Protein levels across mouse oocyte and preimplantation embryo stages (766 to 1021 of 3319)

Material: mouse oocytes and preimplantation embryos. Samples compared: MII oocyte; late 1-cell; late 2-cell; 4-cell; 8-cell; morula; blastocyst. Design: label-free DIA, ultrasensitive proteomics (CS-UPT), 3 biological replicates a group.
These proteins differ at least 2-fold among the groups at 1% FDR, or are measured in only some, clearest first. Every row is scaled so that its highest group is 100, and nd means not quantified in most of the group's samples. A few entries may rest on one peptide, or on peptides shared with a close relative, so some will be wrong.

| Gene | Protein | MII oocyte | late 1-cell | late 2-cell | 4-cell | 8-cell | morula | blastocyst |
| --- | --- | --- | --- | --- | --- | --- | --- | --- |
| Aip | AH receptor-interacting protein | 96 | 100 | 98 | 86 | 69 | 51 | 26 |
| Nop16 | Nucleolar protein 16 | nd | nd | 15 | 18 | 32 | 41 | 100 |
| Wdtc1 | WD and tetratricopeptide repeats protein 1 | 32 | 34 | 29 | 43 | 74 | 100 | 70 |
| Prmt1 | Protein arginine N-methyltransferase 1 | 22 | 16 | 20 | 26 | 47 | 67 | 100 |
| Nabp1 | SOSS complex subunit B2 | nd | nd | nd | 11 | 49 | 57 | 100 |
| Lemd3 | Inner nuclear membrane protein Man1 | nd | nd | 17 | 34 | 67 | 56 | 100 |
| Tial1 | Nucleolysin TIAR | 57 | 45 | 32 | 24 | 40 | 52 | 100 |
| U2surp | U2 snRNP-associated SURP motif-containing protein | 28 | 26 | 26 | 30 | 45 | 58 | 100 |
| Lpcat3 | Lysophospholipid acyltransferase 5 | 33 | 32 | 22 | 15 | 6 | 17 | 100 |
| Mrtfb | Myocardin-related transcription factor B | 77 | 99 | 100 | 61 | 40 | 29 | 16 |
| Gemin5 | Gem-associated protein 5 | 22 | 22 | 27 | 30 | 65 | 78 | 100 |
| Anxa11 | Annexin A11 | 17 | 19 | 21 | 26 | 28 | 52 | 100 |
| Tax1bp1 | Tax1-binding protein 1 homolog | 100 | 76 | 60 | 55 | 49 | 48 | 27 |
| Tut1 | Speckle targeted PIP5K1A-regulated poly(A) polymerase | 22 | 35 | 28 | 29 | 58 | 86 | 100 |
| Son | Protein SON | 23 | 30 | 49 | 55 | 65 | 73 | 100 |
| Patj | InaD-like protein | 91 | 100 | 72 | 49 | 34 | 23 | 34 |
| Smad2 | Mothers against decapentaplegic homolog 2 | 12 | 100 | 68 | 49 | 47 | 67 | 80 |
| Pym1 | Partner of Y14 and mago | 22 | 25 | 31 | 37 | 48 | 55 | 100 |
| Acin1 | Apoptotic chromatin condensation inducer in the nucleus | 24 | 29 | 28 | 34 | 47 | 60 | 100 |
| Trrap | Transformation/transcription domain-associated protein | 100 | 71 | 64 | 18 | 6 | 17 | 4 |
| Rbm39 | RNA-binding protein 39 | 25 | 29 | 29 | 34 | 51 | 61 | 100 |
| Sema4b | Semaphorin-4B | nd | nd | nd | nd | 7 | 20 | 100 |
| Tma7 | Translation machinery-associated protein 7 | 26 | 28 | 25 | 32 | 35 | 65 | 100 |
| Cpsf6 | Cleavage and polyadenylation specificity factor subunit 6 | 19 | 20 | 20 | 27 | 42 | 37 | 100 |
| Ganab | Neutral alpha-glucosidase AB | 100 | 79 | 66 | 62 | 37 | 30 | 37 |
| Mphosph10 | U3 small nucleolar ribonucleoprotein protein MPP10 | 89 | 100 | 19 | 21 | 10 | 11 | 17 |
| Mmgt1 | ER membrane protein complex subunit 5 | 86 | 100 | 96 | 55 | 31 | 60 | 7 |
| Atxn10 | Ataxin-10 | nd | nd | nd | 3 | 10 | 34 | 100 |
| Ptov1 | Prostate tumor-overexpressed gene 1 protein homolog | 34 | 100 | 12 | nd | nd | nd | 27 |
| Myo5b | Unconventional myosin-Vb | 100 | 87 | 85 | 74 | 76 | 61 | 26 |
| Msh6 | DNA mismatch repair protein Msh6 | 31 | 35 | 34 | 34 | 38 | 51 | 100 |
| Uchl1 | Ubiquitin carboxyl-terminal hydrolase isozyme L1 | 71 | 79 | 100 | 90 | 66 | 80 | 22 |
| Ciao2b | Cytosolic iron-sulfur assembly component 2B | 85 | 90 | 100 | 80 | 79 | 71 | 24 |
| Miox | Inositol oxygenase | 100 | 88 | 89 | 95 | 74 | 78 | 25 |
| Esrp2 | Epithelial splicing regulatory protein 2 | 66 | 100 | 78 | 51 | 22 | 24 | 15 |
| Mpp7 | MAGUK p55 subfamily member 7 | 6 | nd | nd | nd | nd | 59 | 100 |
| Ddx19a | ATP-dependent RNA helicase DDX19A | 98 | 94 | 96 | 100 | 78 | 80 | 30 |
| St13 | Hsc70-interacting protein | 89 | 93 | 100 | 94 | 85 | 82 | 30 |
| Rrs1 | Ribosome biogenesis regulatory protein homolog | nd | nd | 9 | 16 | 40 | 46 | 100 |
| Ppm1a | Protein phosphatase 1A | 27 | 29 | 46 | 65 | 63 | 100 | 59 |
| H1-6 | Histone H1t | nd | nd | nd | nd | 5 | nd | 100 |
| Ctr9 | RNA polymerase-associated protein CTR9 homolog | 19 | 21 | 27 | 30 | 55 | 46 | 100 |
| Pqbp1 | Polyglutamine-binding protein 1 | 21 | 24 | 35 | 50 | 58 | 100 | 63 |
| Aldh9a1 | 4-trimethylaminobutyraldehyde dehydrogenase | 74 | 77 | 89 | 100 | 73 | 82 | 27 |
| Pdia6 | Protein disulfide-isomerase A6 | 79 | 100 | 89 | 98 | 51 | 35 | 25 |
| Ppp4r3b | Serine/threonine-protein phosphatase 4 regulatory subunit 3B | 27 | 12 | 27 | 32 | 36 | 36 | 100 |
| Akr1b1 | Aldo-keto reductase family 1 member B1 | 77 | 78 | 82 | 100 | 82 | 83 | 30 |
| Ddx6 | Probable ATP-dependent RNA helicase DDX6 | 100 | 67 | 24 | 19 | 22 | 18 | 19 |
| Hnrnpa3 | Heterogeneous nuclear ribonucleoprotein A3 | 30 | 24 | 27 | 24 | 32 | 46 | 100 |
| Snrpb/Snrpn | Small nuclear ribonucleoprotein-associated protein B | 23 | 24 | 23 | 30 | 44 | 78 | 100 |
| Cstb | Cystatin-B | 22 | 20 | 24 | 17 | 23 | 30 | 100 |
| Pld3 | 5'-3' exonuclease PLD3 | 32 | 27 | 20 | 20 | 28 | 50 | 100 |
| Fam107b | Protein FAM107B | 100 | 88 | 78 | 77 | 44 | 48 | 26 |
| Pds5a | Sister chromatid cohesion protein PDS5 homolog A | 20 | 13 | 18 | 24 | 40 | 40 | 100 |
| Crym | Ketimine reductase mu-crystallin | 73 | 77 | 89 | 100 | 73 | 79 | 24 |
| Rpl36 | Large ribosomal subunit protein eL36 | 35 | 36 | 25 | 22 | 41 | 53 | 100 |
| Tcf25 | Ribosome quality control complex subunit TCF25 | nd | 11 | nd | nd | 37 | 66 | 100 |
| Ccdc86 | Coiled-coil domain-containing protein 86 | nd | nd | nd | 15 | 31 | 58 | 100 |
| Fkbp2 | Peptidyl-prolyl cis-trans isomerase FKBP2 | 88 | 85 | 100 | 93 | 44 | 27 | 26 |
| Rtn4 | Reticulon-4 | 31 | 21 | 32 | 34 | 31 | 45 | 100 |
| Adss2 | Adenylosuccinate synthetase isozyme 2 | 100 | 99 | 92 | 96 | 75 | 77 | 29 |
| Emc7 | Endoplasmic reticulum membrane protein complex subunit 7 | 26 | 30 | 17 | 20 | 36 | 26 | 100 |
| Cbx3 | Chromobox protein homolog 3 | 15 | 17 | 16 | 25 | 31 | 67 | 100 |
| Scfd2 | Sec1 family domain-containing protein 2 | 85 | 92 | 93 | 100 | 73 | 60 | 28 |
| Arid1a | AT-rich interactive domain-containing protein 1A | 23 | 19 | 17 | 16 | 30 | 37 | 100 |
| Enpp5 | Ectonucleotide pyrophosphatase/phosphodiesterase family member 5 | 100 | 88 | 75 | 68 | 39 | 24 | 10 |
| Dimt1 | Dimethyladenosine transferase | 86 | nd | 15 | 23 | 49 | 74 | 100 |
| H1.8 | Histone H1.8 | 100 | 88 | 37 | 37 | 34 | 32 | 28 |
| Khdc3 | KH domain-containing protein 3 | 85 | 89 | 98 | 100 | 80 | 89 | 27 |
| Dnajc3 | DnaJ homolog subfamily C member 3 | 99 | 98 | 100 | 92 | 53 | 36 | 32 |
| Frg1 | Protein FRG1 | 21 | 19 | 33 | 43 | 47 | 55 | 100 |
| Srrt | Serrate RNA effector molecule homolog | 29 | 32 | 30 | 29 | 43 | 50 | 100 |
| Mrpl28 | Large ribosomal subunit protein bL28m | 20 | 21 | 20 | 15 | 29 | 32 | 100 |
| Rpf1 | Ribosome production factor 1 | 8 | 22 | 22 | 28 | 51 | 67 | 100 |
| Tbl2 | Transducin beta-like protein 2 | 25 | 19 | 30 | 31 | 58 | 45 | 100 |
| Lrrc8e | Volume-regulated anion channel subunit LRRC8E | 100 | 83 | 47 | 49 | 29 | 22 | 20 |
| Sympk | Symplekin | 56 | 41 | 30 | 24 | 31 | 32 | 100 |
| Cdk11b | Cyclin-dependent kinase 11B | 32 | 30 | 27 | 30 | 54 | 57 | 100 |
| Sec23b | Protein transport protein Sec23B | nd | nd | 2 | 27 | 28 | 37 | 100 |
| Wdr12 | Ribosome biogenesis protein WDR12 | 14 | 19 | 17 | 18 | 41 | 53 | 100 |
| Sdf2l1 | Stromal cell-derived factor 2-like protein 1 | 100 | 88 | 81 | 79 | 25 | 26 | 20 |
| Ctps1 | CTP synthase 1 | 64 | 72 | 91 | 100 | 82 | 74 | 33 |
| Hpdl | 4-hydroxyphenylpyruvate dioxygenase-like protein | 40 | 45 | 21 | 29 | 37 | 57 | 100 |
| Pogz | Pogo transposable element with ZNF domain | nd | nd | 9 | nd | 38 | 43 | 100 |
| Tmcc3 | Transmembrane and coiled-coil domain protein 3 | 64 | 100 | 84 | 54 | 52 | 14 | 16 |
| Nap1l4 | Nucleosome assembly protein 1-like 4 | 74 | 83 | 83 | 100 | 66 | 75 | 27 |
| Qtrt1 | Queuine tRNA-ribosyltransferase catalytic subunit 1 | nd | nd | nd | 9 | 49 | 100 | 92 |
| Nop2 | 28S rRNA (cytosine-C(5))-methyltransferase | 2 | 4 | 11 | 19 | 43 | 49 | 100 |
| Exoc1 | Exocyst complex component 1 | 100 | 87 | 82 | 70 | 53 | 43 | 29 |
| Mrps21 | Small ribosomal subunit protein bS21m | 16 | 24 | 17 | 15 | 19 | 19 | 100 |
| Irf2bpl | Probable E3 ubiquitin-protein ligase IRF2BPL | nd | nd | nd | 10 | 50 | 40 | 100 |
| Lin54 | Protein lin-54 homolog | 46 | 2 | 100 | 47 | nd | 6 | 4 |
| Acaa2 | 3-ketoacyl-CoA thiolase, mitochondrial | 27 | 33 | 32 | 33 | 32 | 37 | 100 |
| Enpp3 | Ectonucleotide pyrophosphatase/phosphodiesterase family member 3 | 5 | 18 | 14 | 29 | 66 | 100 | 43 |
| Man2b1 | Lysosomal alpha-mannosidase | 4 | nd | nd | nd | nd | nd | 100 |
| Zmiz1 | Zinc finger MIZ domain-containing protein 1 | nd | nd | 16 | nd | 51 | 71 | 100 |
| Hspa4l | Heat shock 70 kDa protein 4L | 90 | 95 | 100 | 100 | 82 | 83 | 32 |
| Oog1 | Oogenesin-1 | 100 | 62 | 67 | 84 | 72 | 52 | 16 |
| Ice1 | Little elongation complex subunit 1 | 67 | 100 | 27 | 23 | 15 | 14 | 34 |
| Tdrd1 | Tudor domain-containing protein 1 | 100 | 71 | 28 | 29 | 8 | nd | 16 |
| Baz1a | Bromodomain adjacent to zinc finger domain protein 1A | 18 | 29 | 26 | 30 | 55 | 73 | 100 |
| Rps6ka3 | Ribosomal protein S6 kinase alpha-3 | 97 | 100 | 90 | 88 | 73 | 69 | 31 |
| Fam3c | Protein FAM3C | 95 | 79 | 98 | 100 | 71 | 59 | 26 |
| Atg12 | Ubiquitin-like protein ATG12 | 68 | 72 | 93 | 100 | 80 | 79 | 23 |
| Sh3bp2 | SH3 domain-binding protein 2 | 92 | 100 | 81 | 75 | 53 | 50 | 25 |
| Ptma | Prothymosin alpha | 22 | 28 | 17 | 37 | 30 | 84 | 100 |
| Rab21 | Ras-related protein Rab-21 | 96 | 84 | 98 | 100 | 77 | 71 | 24 |
| Tjp1 | Tight junction protein 1 | 27 | 27 | 31 | 29 | 34 | 43 | 100 |
| Trim32 | E3 ubiquitin-protein ligase TRIM32 | 86 | 100 | 54 | 30 | 20 | 27 | 23 |
| Kctd3 | BTB/POZ domain-containing protein KCTD3 | 85 | 100 | 72 | 65 | 35 | 30 | 25 |
| Metap2 | Methionine aminopeptidase 2 | 32 | 28 | 37 | 36 | 56 | 86 | 100 |
| Tln1 | Talin-1 | 30 | 33 | 34 | 33 | 35 | 44 | 100 |
| Atp2c1 | Calcium-transporting ATPase type 2C member 1 | 99 | 96 | 100 | 94 | 78 | 56 | 31 |
| Rnf185 | E3 ubiquitin-protein ligase RNF185 | 72 | 100 | 72 | 81 | 40 | 30 | 23 |
| Gtf2h4 | General transcription factor IIH subunit 4 | nd | nd | nd | 9 | 38 | 56 | 100 |
| Csde1 | Cold shock domain-containing protein E1 | 34 | 33 | 34 | 41 | 71 | 85 | 100 |
| Slc6a8 | Sodium- and chloride-dependent creatine transporter 1 | nd | nd | nd | nd | 14 | 26 | 100 |
| S100a9 | Protein S100-A9 | 50 | 100 | 36 | 50 | 29 | 18 | 15 |
| Rnf40 | E3 ubiquitin-protein ligase BRE1B | 20 | 25 | 17 | 21 | 39 | 46 | 100 |
| Apeh | Acylamino-acid-releasing enzyme | 81 | 81 | 87 | 100 | 86 | 85 | 31 |
| Swap70 | Switch-associated protein 70 | 30 | 19 | 30 | 27 | 30 | 33 | 100 |
| Pdzk1 | Na(+)/H(+) exchange regulatory cofactor NHE-RF3 | 95 | 99 | 92 | 100 | 73 | 70 | 30 |
| Yrdc | Threonylcarbamoyl-AMP synthase | 22 | 26 | 31 | 45 | 61 | 100 | 52 |
| Eif3a | Eukaryotic translation initiation factor 3 subunit A | 36 | 35 | 35 | 40 | 57 | 73 | 100 |
| Ccdc110 | Coiled-coil domain-containing protein 110 | 45 | 83 | 95 | 100 | 61 | 49 | 16 |
| Plp2 | Proteolipid protein 2 | 17 | 20 | 19 | 22 | 17 | 50 | 100 |
| Mat1a | S-adenosylmethionine synthase isoform type-1 | 90 | 89 | 91 | 100 | 82 | 73 | 29 |
| Vdac1 | Non-selective voltage-gated ion channel VDAC1 | 27 | 25 | 28 | 29 | 39 | 45 | 100 |
| Tex264 | Testis-expressed protein 264 homolog | 64 | 76 | 100 | 81 | 19 | 37 | 68 |
| Fbxo7 | F-box only protein 7 | 100 | 86 | 89 | 95 | 75 | 74 | 25 |
| Rrp1b | Ribosomal RNA processing protein 1 homolog B | nd | nd | 10 | 11 | 24 | 38 | 100 |
| Ggct | Gamma-glutamylcyclotransferase | 79 | 82 | 93 | 100 | 67 | 76 | 28 |
| Cdca5 | Sororin | 100 | 80 | 42 | 31 | 26 | 35 | 51 |
| P01864 | Ig gamma-2A chain C region secreted form | 17 | 57 | 100 | 22 | 29 | 18 | 18 |
| Abhd4 | (Lyso)-N-acylphosphatidylethanolamine lipase | 80 | 100 | 76 | 55 | 43 | 21 | 30 |
| Smarca4 | SWI/SNF-related matrix-associated actin-dependent regulator of chromatin subfamily A member 4 | 36 | 33 | 28 | 37 | 54 | 73 | 100 |
| Rac3 | Ras-related C3 botulinum toxin substrate 3 | 67 | 78 | 100 | 99 | 76 | 59 | 24 |
| Shroom3 | Protein Shroom3 | 12 | 9 | 3 | nd | nd | nd | 100 |
| Dnajb11 | DnaJ homolog subfamily B member 11 | 100 | 87 | 77 | 61 | 31 | 31 | 32 |
| Dhx33 | ATP-dependent RNA helicase DHX33 | nd | nd | nd | 16 | 46 | 65 | 100 |
| Rab12 | Ras-related protein Rab-12 | 78 | 80 | 94 | 100 | 75 | 58 | 25 |
| Tmem165 | Putative divalent cation/proton antiporter TMEM165 | 100 | 100 | 98 | 89 | 75 | 62 | 23 |
| Dus2 | tRNA-dihydrouridine(20) synthase [NAD(P)+]-like | 6 | nd | nd | nd | nd | nd | 100 |
| Ankrd44 | Serine/threonine-protein phosphatase 6 regulatory ankyrin repeat subunit B | 90 | 100 | 99 | 93 | 84 | 65 | 25 |
| Znf771 | Zinc finger protein 771 | 73 | 100 | 78 | 67 | 68 | 87 | 18 |
| Atl2 | Atlastin-2 | 75 | 96 | 98 | 100 | 62 | 52 | 31 |
| Yars1 | Tyrosine--tRNA ligase, cytoplasmic | 32 | 34 | 38 | 40 | 66 | 89 | 100 |
| Gda | Guanine deaminase | 73 | 71 | 89 | 100 | 92 | 85 | 32 |
| Plekhf2 | Pleckstrin homology domain-containing family F member 2 | 20 | 24 | 25 | 39 | 53 | 62 | 100 |
| Kdm1a | Lysine-specific histone demethylase 1A | 43 | 36 | 19 | 19 | 46 | 49 | 100 |
| Ubap2l | Ubiquitin-associated protein 2-like | 55 | 42 | 24 | 34 | 36 | 58 | 100 |
| Zswim3 | Zinc finger SWIM domain-containing protein 3 | 100 | 71 | 24 | 17 | 15 | 9 | 11 |
| Prpf6 | Pre-mRNA-processing factor 6 | 75 | 62 | 30 | 30 | 48 | 53 | 100 |
| Dap3 | Small ribosomal subunit protein mS29 | 24 | 25 | 21 | 13 | 31 | 32 | 100 |
| Mctp2 | Multiple C2 and transmembrane domain-containing protein 2 | 78 | 95 | 100 | 91 | 56 | 25 | 17 |
| Srsf1 | Serine/arginine-rich splicing factor 1 | 27 | 27 | 37 | 49 | 53 | 72 | 100 |
| Rnf170 | E3 ubiquitin-protein ligase RNF170 | 98 | 100 | 95 | 91 | 62 | 44 | 18 |
| Eif3h | Eukaryotic translation initiation factor 3 subunit H | 35 | 31 | 33 | 37 | 58 | 65 | 100 |
| Tbl3 | Transducin beta-like protein 3 | 17 | nd | 17 | 25 | 55 | 70 | 100 |
| Cth | Cystathionine gamma-lyase | nd | nd | 4 | 23 | 47 | 100 | 57 |
| Clcc1 | Chloride channel CLIC-like protein 1 | 100 | 83 | 92 | 88 | 54 | 35 | 24 |
| Vapb | Vesicle-associated membrane protein-associated protein B | 70 | 75 | 100 | 91 | 48 | 43 | 29 |
| Rpl37 | Large ribosomal subunit protein eL37 | 28 | 24 | 20 | 21 | 46 | 49 | 100 |
| Nop10 | H/ACA ribonucleoprotein complex subunit 3 | 22 | 22 | 25 | 31 | 42 | 50 | 100 |
| Rab27b | Ras-related protein Rab-27B | 86 | 85 | 100 | 85 | 58 | 44 | 28 |
| Ddhd1 | Phospholipase DDHD1 | 74 | 90 | 100 | 97 | 87 | 65 | 29 |
| Usp39 | Ubiquitin carboxyl-terminal hydrolase 39 | 23 | 27 | 35 | 28 | 41 | 39 | 100 |
| Fbp1 | Fructose-1,6-bisphosphatase 1 | 82 | 90 | 100 | 99 | 79 | 87 | 30 |
| Tmpo | Lamina-associated polypeptide 2, isoforms beta/delta/epsilon/gamma | 28 | 36 | 43 | 43 | 40 | 46 | 100 |
| Wapl | Wings apart-like protein homolog | 100 | 97 | 28 | 21 | 26 | 32 | 84 |
| Gdpd1 | Lysophospholipase D GDPD1 | 85 | 75 | 85 | 100 | 69 | 55 | 25 |
| Cdca3 | Cell division cycle-associated protein 3 | 100 | 76 | 97 | 47 | 15 | 41 | 73 |
| Nxf1 | Nuclear RNA export factor 1 | 30 | 29 | 39 | 48 | 79 | 91 | 100 |
| Pdxdc1 | Pyridoxal-dependent decarboxylase domain-containing protein 1 | 84 | 83 | 100 | 93 | 75 | 48 | 28 |
| Mov10 | Putative helicase MOV-10 | 75 | 33 | 6 | 81 | 61 | 98 | 100 |
| Ubac1 | Ubiquitin-associated domain-containing protein 1 | 100 | 93 | 81 | 69 | 70 | 46 | 25 |
| Emc1 | ER membrane protein complex subunit 1 | 23 | 18 | 22 | 23 | 31 | 35 | 100 |
| Timm29 | Mitochondrial import inner membrane translocase subunit Tim29 | 21 | 16 | 23 | 31 | 53 | 68 | 100 |
| Mat2b | Methionine adenosyltransferase 2 subunit beta | 99 | 100 | 83 | 74 | 66 | 60 | 32 |
| Bcat1 | Branched-chain-amino-acid aminotransferase, cytosolic | nd | nd | nd | 12 | 45 | 100 | 94 |
| Rpia | Ribose-5-phosphate isomerase | 27 | 41 | 59 | 70 | 81 | 100 | 89 |
| Fut11 | GDP-fucose protein O-fucosyltransferase 4 | 69 | 87 | 89 | 100 | 47 | 35 | 19 |
| Fbxo30 | F-box only protein 30 | 100 | 94 | 72 | 58 | 45 | 48 | 31 |
| Lsm5 | U6 snRNA-associated Sm-like protein LSm5 | 68 | 100 | 90 | 72 | 48 | 62 | 10 |
| Calu | Calumenin | 100 | 58 | 58 | 59 | 27 | 29 | 61 |
| Gnl3 | Guanine nucleotide-binding protein-like 3 | nd | nd | 13 | 10 | 47 | 73 | 100 |
| Efcab14 | EF-hand calcium-binding domain-containing protein 14 | 84 | 100 | 95 | 79 | 56 | 49 | 22 |
| Hectd3 | E3 ubiquitin-protein ligase HECTD3 | 88 | 100 | 74 | 70 | 56 | 45 | 27 |
| Bag3 | BAG family molecular chaperone regulator 3 | nd | nd | 13 | 14 | 18 | 33 | 100 |
| Slc35f2 | Solute carrier family 35 member F2 | 24 | 20 | 36 | 28 | 56 | 59 | 100 |
| Clic1 | Chloride intracellular channel protein 1 | 6 | nd | nd | nd | 20 | nd | 100 |
| Selenof | Selenoprotein F | 100 | 38 | 7 | nd | nd | nd | 26 |
| Ei24 | Etoposide-induced protein 2.4 | 21 | 14 | 36 | 76 | 100 | 82 | 46 |
| Adgrg1 | Adhesion G-protein coupled receptor G1 | 100 | 81 | 71 | 58 | 39 | 33 | 24 |
| Tpr | Nucleoprotein TPR | 37 | 30 | 38 | 40 | 50 | 57 | 100 |
| Map7 | Ensconsin | 31 | 28 | 31 | 29 | 40 | 66 | 100 |
| Pank2 | Pantothenate kinase 2, mitochondrial | 80 | 77 | 94 | 100 | 91 | 93 | 34 |
| Ywhag | 14-3-3 protein gamma | 80 | 100 | 92 | 98 | 89 | 92 | 30 |
| Rnf220 | E3 ubiquitin-protein ligase Rnf220 | 100 | 90 | 84 | 67 | 53 | 46 | 28 |
| Noct | Nocturnin | 100 | 59 | 48 | 33 | 26 | 10 | 29 |
| Tdpoz4 | TD and POZ domain-containing protein 4 | nd | nd | 96 | 100 | 97 | 77 | 18 |
| Tcea3 | Transcription elongation factor A protein 3 | 35 | 18 | 100 | 81 | 70 | 56 | 5 |
| Knstrn | Small kinetochore-associated protein | 100 | 99 | 79 | 72 | 38 | 30 | 26 |
| Srsf10 | Serine/arginine-rich splicing factor 10 | 23 | 28 | 29 | 26 | 37 | 49 | 100 |
| Utp15 | U3 small nucleolar RNA-associated protein 15 homolog | 18 | nd | 8 | 14 | 37 | 43 | 100 |
| Lmna | Prelamin-A/C | 37 | 33 | 34 | 36 | 46 | 42 | 100 |
| Stg | Uncharacterized protein C6orf15 homolog | 100 | 69 | 58 | 51 | 39 | 51 | 18 |
| Rrp9 | U3 small nucleolar RNA-interacting protein 2 | nd | nd | 30 | 52 | 72 | 77 | 100 |
| Cdx2 | Homeobox protein CDX-2 | nd | nd | nd | nd | nd | 6 | 100 |
| Sec62 | Translocation protein SEC62 | 88 | 100 | 98 | 88 | 41 | 34 | 44 |
| Mrpl23 | Large ribosomal subunit protein uL23m | 19 | 21 | 27 | 15 | 31 | 43 | 100 |
| Phf1 | PHD finger protein 1 | 88 | 100 | 50 | 39 | 33 | 25 | 8 |
| Trim43b | Tripartite motif-containing protein 43B | nd | nd | 17 | 26 | 66 | 100 | 70 |
| Numa1 | Nuclear mitotic apparatus protein 1 | 54 | 52 | 34 | 28 | 30 | 27 | 100 |
| Gnpda2 | Glucosamine-6-phosphate deaminase 2 | 92 | 74 | 94 | 100 | 98 | 83 | 31 |
| Klf17 | Krueppel-like factor 17 | 29 | 35 | 76 | 100 | 83 | 42 | 13 |
| Ddx20 | Probable ATP-dependent RNA helicase DDX20 | 20 | 29 | 40 | 48 | 50 | 76 | 100 |
| Caprin2 | Caprin-2 | 88 | 100 | 82 | 66 | 33 | nd | 14 |
| Raver1 | Ribonucleoprotein PTB-binding 1 | 61 | 52 | 35 | 29 | 46 | 50 | 100 |
| Tmem168 | Transmembrane protein 168 | 87 | 89 | 94 | 100 | 91 | 75 | 27 |
| Dynll2 | Dynein light chain 2, cytoplasmic | 100 | 54 | 68 | 63 | 56 | 46 | 18 |
| Mcm3 | DNA replication licensing factor MCM3 | 35 | 37 | 42 | 49 | 52 | 66 | 100 |
| Mrpl22 | Large ribosomal subunit protein uL22m | 22 | 32 | 34 | 23 | 64 | 63 | 100 |
| Ddx24 | ATP-dependent RNA helicase DDX24 | 19 | nd | 22 | 34 | 66 | 58 | 100 |
| Rufy1 | RUN and FYVE domain-containing protein 1 | 85 | 82 | 100 | 90 | 81 | 84 | 34 |
| Nup50 | Nuclear pore complex protein Nup50 | 27 | 26 | 38 | 39 | 43 | 43 | 100 |
| Cnpy2 | Protein canopy homolog 2 | 65 | 73 | 59 | 51 | 24 | 19 | 100 |
| Hectd1 | E3 ubiquitin-protein ligase HECTD1 | 100 | 95 | 85 | 83 | 58 | 46 | 38 |
| Vrk1 | Serine/threonine-protein kinase VRK1 | 23 | 27 | 28 | 26 | 46 | 40 | 100 |
| Depdc7 | DEP domain-containing protein 7 | 100 | 82 | 47 | 53 | 41 | 40 | 32 |
| Dmgdh | Dimethylglycine dehydrogenase, mitochondrial | nd | nd | nd | nd | 14 | 43 | 100 |
| Eif3c | Eukaryotic translation initiation factor 3 subunit C | 33 | 34 | 33 | 38 | 55 | 69 | 100 |
| Trim25 | E3 ubiquitin/ISG15 ligase TRIM25 | 20 | 23 | 28 | 37 | 36 | 56 | 100 |
| Snrpd3 | Small nuclear ribonucleoprotein Sm D3 | 25 | 30 | 26 | 28 | 42 | 51 | 100 |
| Nusap1 | Nucleolar and spindle-associated protein 1 | 100 | 57 | 52 | 42 | 25 | 25 | 69 |
| Pik3r1 | Phosphatidylinositol 3-kinase regulatory subunit alpha | 85 | 94 | 100 | 99 | 92 | 88 | 38 |
| Mrpl51 | Large ribosomal subunit protein mL51 | 24 | 23 | 18 | 12 | 35 | 31 | 100 |
| Eif3d | Eukaryotic translation initiation factor 3 subunit D | 31 | 30 | 33 | 33 | 50 | 66 | 100 |
| Rbmxl1 | RNA binding motif protein, X-linked-like-1 | 34 | 32 | 30 | 32 | 42 | 53 | 100 |
| Ubash3b | Ubiquitin-associated and SH3 domain-containing protein B | 97 | 100 | 85 | 79 | 75 | 53 | 27 |
| Lcp1 | Plastin-2 | 80 | 75 | 85 | 100 | 73 | 76 | 32 |
| Golm1 | Golgi membrane protein 1 | 97 | 99 | 100 | 98 | 71 | 53 | 19 |
| Sarnp | SAP domain-containing ribonucleoprotein | 26 | 29 | 28 | 30 | 34 | 59 | 100 |
| Tprn | Taperin | 24 | 32 | 51 | 66 | 78 | 92 | 100 |
| Pdpk1 | 3-phosphoinositide-dependent protein kinase 1 | 100 | 91 | 92 | 93 | 75 | 63 | 34 |
| Ccna2 | Cyclin-A2 | 17 | 70 | 100 | 25 | 28 | 52 | 86 |
| Snx27 | Sorting nexin-27 | 33 | 33 | 32 | 38 | 56 | 66 | 100 |
| Drg2 | Developmentally-regulated GTP-binding protein 2 | 35 | 33 | 35 | 40 | 77 | 100 | 98 |
| Aatf | Protein AATF | nd | nd | 19 | 20 | 45 | 66 | 100 |
| Usp28 | Ubiquitin carboxyl-terminal hydrolase 28 | 100 | 90 | 94 | 74 | 64 | 43 | 26 |
| Tle6 | Transducin-like enhancer protein 6 | 91 | 91 | 99 | 96 | 85 | 100 | 27 |
| Stard10 | START domain-containing protein 10 | 14 | 22 | 27 | 13 | 16 | 13 | 100 |
| Paf1 | RNA polymerase II-associated factor 1 homolog | 23 | 25 | 27 | 32 | 42 | 46 | 100 |
| Srsf3 | Serine/arginine-rich splicing factor 3 | 26 | 31 | 32 | 29 | 42 | 60 | 100 |
| Fam98b | Protein FAM98B | 28 | 24 | 43 | 46 | 62 | 75 | 100 |
| Cdk9 | Cyclin-dependent kinase 9 | 17 | 33 | 34 | 54 | 78 | 64 | 100 |